Human pediatric ascending colon biopsies in Crohn's disease and ulcerative colitis: affected and non-affected mucosa versus non-IBD controls

Ascending colon biopsies were taken at colonoscopy from children without inflammatory bowel disease and from children with Crohn's disease or ulcerative colitis. In patients, samples came from areas that looked inflamed (affected) or normal (non-affected). Each tissue lysate was mixed with a heavy-labelled reference lysate (super-SILAC), but the levels here come from the light, tissue-derived signal. Crohn's disease can involve any part of the gut in patches, while ulcerative colitis involves the colon continuously from the rectum, so affected ascending colon in ulcerative colitis points to extensive disease.

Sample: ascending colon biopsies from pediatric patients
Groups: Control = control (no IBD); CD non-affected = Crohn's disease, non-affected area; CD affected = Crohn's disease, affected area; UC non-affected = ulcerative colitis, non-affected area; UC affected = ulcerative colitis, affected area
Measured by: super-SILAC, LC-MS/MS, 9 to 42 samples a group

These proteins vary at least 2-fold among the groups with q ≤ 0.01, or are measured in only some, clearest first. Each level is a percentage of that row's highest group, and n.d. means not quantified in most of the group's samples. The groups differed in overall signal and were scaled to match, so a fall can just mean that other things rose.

Symbol	Control	CD non-affected	CD affected	UC non-affected	UC affected
S100A8	3	25	99	7	100
DEFA3	2	34	93	11	100
S100A9	4	27	100	9	100
LYZ	6	22	90	13	100
SELENBP1	92	93	26	100	14
GBP1	8	38	100	5	28
ADH1C	100	86	34	83	19
STAT1	10	45	100	13	34
HMGCS2	100	43	11	60	n.d.
UGDH	100	83	46	97	29
MZB1	11	17	40	8	100
MPO	n.d.	9	72	n.d.	100
MYO1D	100	93	34	66	25
S100P	16	29	100	19	98
MAOA	86	100	37	72	21
ELANE	n.d.	10	100	n.d.	77
ITGB2	9	18	100	15	67
MANF	32	34	66	23	100
WARS1	25	44	100	38	71
CES2	100	74	19	63	14
HP	19	82	100	31	66
FGB	21	69	100	23	73
CKB	86	100	32	68	26
LTF	n.d.	8	81	n.d.	100
CTSG	19	25	84	39	100
SUCLG2	100	92	36	76	33
AKR1B10	100	59	20	77	24
TAP2	17	48	100	14	54
CA2	100	80	39	94	31
CLCA1	100	75	22	74	23
C4B	19	68	100	29	72
LGALS4	100	59	39	83	31
STOM	20	26	100	34	56
ITLN1	97	65	17	100	44
NDUFS1	100	44	24	88	41
CPT1A	97	100	47	65	22
ZG16	50	100	39	65	9
ACO2	100	67	36	71	43
AHCYL2	100	82	29	63	32
HK2	18	57	64	40	100
GPA33	100	72	46	66	28
ACADS	100	79	45	81	29
FUCA1	100	38	12	84	30
FGG	32	74	100	40	65
TYMP	24	35	100	36	64
SDF2L1	34	17	80	n.d.	100
C4BPA	21	55	100	29	47
TAP1	23	54	100	n.d.	77
NMES1	100	91	34	93	31
FGA	30	65	100	41	65
ANXA3	24	27	67	22	100
ERO1A	27	41	100	30	73
CD9	95	62	43	100	34
LAP3	40	62	100	43	69
REG1A	13	49	100	33	69
TST	100	74	30	94	31
APOL2	16	32	100	n.d.	97
SOD2	20	36	100	35	54
FN1	32	38	81	25	100
SIAE	100	83	30	45	28
CMBL	100	99	31	85	37
FCGBP	100	98	53	89	42
DMBT1	23	30	100	18	96
PCCA	100	97	39	98	25
ATP1A1	100	87	58	94	49
NDRG1	56	100	66	38	21
HSPA5	49	55	71	54	100
VIL1	100	93	52	86	44
ASS1	19	45	78	17	100
SUCLG1	100	96	53	69	45
SCFD1	40	41	55	22	100
CALU	35	34	63	49	100
CPT2	100	96	40	87	35
HDLBP	47	48	80	71	100
CFH	23	54	100	26	64
ALDH1B1	82	62	29	100	20
CSRP2	14	n.d.	31	30	100
CA1	80	100	30	41	24
TAPBP	23	58	100	26	62
HLA-A	36	66	100	40	68
ANPEP	100	45	28	51	30
MYDGF	42	43	84	32	100
ACSL5	100	83	38	66	34
ALDH6A1	67	100	36	92	29
ACSS2	66	89	56	100	25
PRDX4	37	50	80	35	100
AOC3	100	83	33	97	25
PML	25	48	100	33	72
CDH17	100	93	71	96	34
CFB	26	79	100	46	54
DSP	87	100	50	73	52
LMAN1	37	43	76	39	100
TXNDC5	45	63	95	68	100
CRYL1	100	50	n.d.	23	n.d.
FABP5	77	56	40	100	36
LCP1	46	66	92	61	100
LGALS3BP	100	94	45	72	38
IGKV3-20	28	20	57	48	100
HSP90B1	47	53	70	52	100
IQGAP2	74	76	29	100	27
BSG	100	81	49	75	38
NUCB2	31	32	68	47	100
PCCB	100	88	43	86	22
IARS2	89	97	52	100	37
GNG5	60	62	97	24	100
PSMB6	100	51	33	86	53
IGKV1-5	20	61	88	50	100
MNDA	n.d.	n.d.	100	31	81
CTSH	36	46	74	42	100
SPCS2	30	52	59	48	100
EPCAM	100	94	65	84	43
CASP1	34	59	100	42	72
NAMPT	41	49	76	40	100
ACADSB	76	68	68	100	26
NUCB1	46	96	100	15	55
IGHV1-46	39	34	53	48	100
GCA	27	42	78	26	100
EHD2	100	73	42	75	33
NPC2	44	66	100	27	74
CD163	19	47	100	54	37
MYO1A	70	100	53	93	21
ICAM1	31	44	67	29	100
RAC2	57	62	100	17	96
NDUFA5	92	100	41	85	37
DDAH1	100	88	54	81	41
AFG3L2	92	100	51	46	34
CGN	47	100	34	42	29
HLA-B	31	68	97	32	100
HADH	100	92	67	98	45
TPT1	43	48	68	65	100
HCLS1	26	48	64	29	100
TGFBI	39	40	81	60	100
ATP2A3	23	35	58	69	100
PSMB9	38	76	100	46	78
LYN	44	32	100	20	78
LGALS3	100	61	38	89	49
PSME2	34	61	100	54	71
MYO1C	62	77	33	100	50
HSD11B2	100	73	45	65	n.d.
PKP2	100	88	52	85	44
PTGR1	100	70	40	50	30
PTPRC	21	52	85	31	100
FABP1	100	90	60	88	24
CD38	n.d.	n.d.	45	n.d.	100
NDUFA9	100	65	35	74	56
SERPINA3	31	83	100	35	52
PNN	41	73	100	79	25
CORO1A	45	63	99	52	100
ACOX1	100	97	49	72	33
GFUS	35	67	100	28	72
SDHA	100	79	43	93	48
PDCD4	77	100	75	56	33
NDUFA2	100	79	46	58	40
M6PR	38	65	100	72	94
LGMN	93	45	42	100	37
NDUFS2	100	57	29	60	50
FHL2	43	38	66	37	100
NDUFA6	85	61	25	100	39
TNC	n.d.	n.d.	27	n.d.	100
GLOD4	100	98	45	56	44
MYH11	100	67	38	59	74
C3	43	96	100	60	85
ETHE1	100	78	47	89	52
SEC23B	33	56	76	68	100
ATP5MK	85	100	52	83	46
SND1	47	51	65	54	100
LIN7C	100	77	58	54	46
MPST	100	82	44	90	49
ACOT13	87	100	64	47	27
GNA11	100	85	68	88	36
MGST1	99	100	46	83	44
RNASET2	94	57	30	100	56
ALDOB	n.d.	n.d.	47	n.d.	100
IVD	91	85	48	100	36
SEC11C	n.d.	n.d.	48	n.d.	100
NAGK	39	86	100	89	81
NDUFS6	100	79	31	74	45
EPHX2	100	77	57	63	37
ENTPD5	100	58	n.d.	30	n.d.
PLD3	100	42	50	71	66
FH	100	93	44	96	56
SEC61A1	44	61	78	79	100
NDUFB8	98	89	n.d.	100	47
PAPSS2	100	84	41	88	56
TPSAB1/TPSB2	67	38	33	100	40
IFI16	46	65	100	46	76
HM13	48	43	79	50	100
SPCS1	38	n.d.	86	33	100
SAMM50	100	53	51	90	35
NDUFA7	100	68	40	53	34
POSTN	97	98	43	100	44
CHGA	79	70	47	100	n.d.
SRI	100	89	48	95	48
IGHA1	46	51	66	56	100
PFKM	100	55	65	58	37
RPN2	54	47	71	57	100
IGKV2D-28/IGKV2D-40	35	46	74	48	100
EPX	51	38	37	47	100
NIPSNAP1	85	68	53	100	40
NDUFA13	100	68	41	80	38
PYCR1	39	42	100	60	96
NDUFV1	94	75	35	100	77
CNPY2	58	62	100	37	72
TBL2	36	42	100	52	74
CLDN3	85	100	65	79	41
SLIRP	100	86	60	95	49
CTSA	100	82	51	80	47
RANGAP1	45	52	92	100	69
PCK2	77	100	54	87	46
HSDL2	98	100	47	77	43
ATP1B1	100	76	48	75	38
DECR1	82	97	49	100	45
MT-CO2	100	77	41	97	52
HAT1	41	68	65	100	77
ALDH3A2	100	67	42	73	43
SEC24A	40	42	82	54	100
PTPN6	42	69	75	64	100
GLIPR2	100	93	83	83	48
SLC3A2	43	58	82	57	100
TMX1	44	84	92	68	100
LUM	93	73	56	100	45
TTC38	96	68	51	100	42
ABHD11	100	74	46	74	n.d.
UQCRQ	100	69	46	78	44
IGHV3-23	48	49	70	54	100
IMMT	76	100	71	80	49
PRDX5	100	98	67	86	48
S100A16	75	52	53	100	47
SSR1	57	59	89	48	100
NDUFS8	100	63	46	78	47
IGHV3-13	51	62	76	49	100
SUCLA2	91	100	57	69	48
FAM162A	94	100	53	89	48
AGMAT	87	73	48	100	n.d.
ISG15	50	58	100	62	98

Neutrophil granule proteins (S100A8, S100A9, myeloperoxidase, neutrophil elastase, lactotransferrin, defensin 3) peak in affected mucosa of both diseases, and myeloperoxidase is not detected in controls. Interferon-inducible antigen-presentation proteins (GBP1, STAT1, TAP2, tapasin) are highest in affected Crohn's tissue, while epithelial metabolic enzymes such as HMGCS2, SELENBP1, CES2, ADH1C and carbonic anhydrase 2 are lower in affected tissue. Much of this reflects infiltrating immune cells and leaked plasma proteins such as haptoglobin and fibrinogen, not only changes within epithelial cells.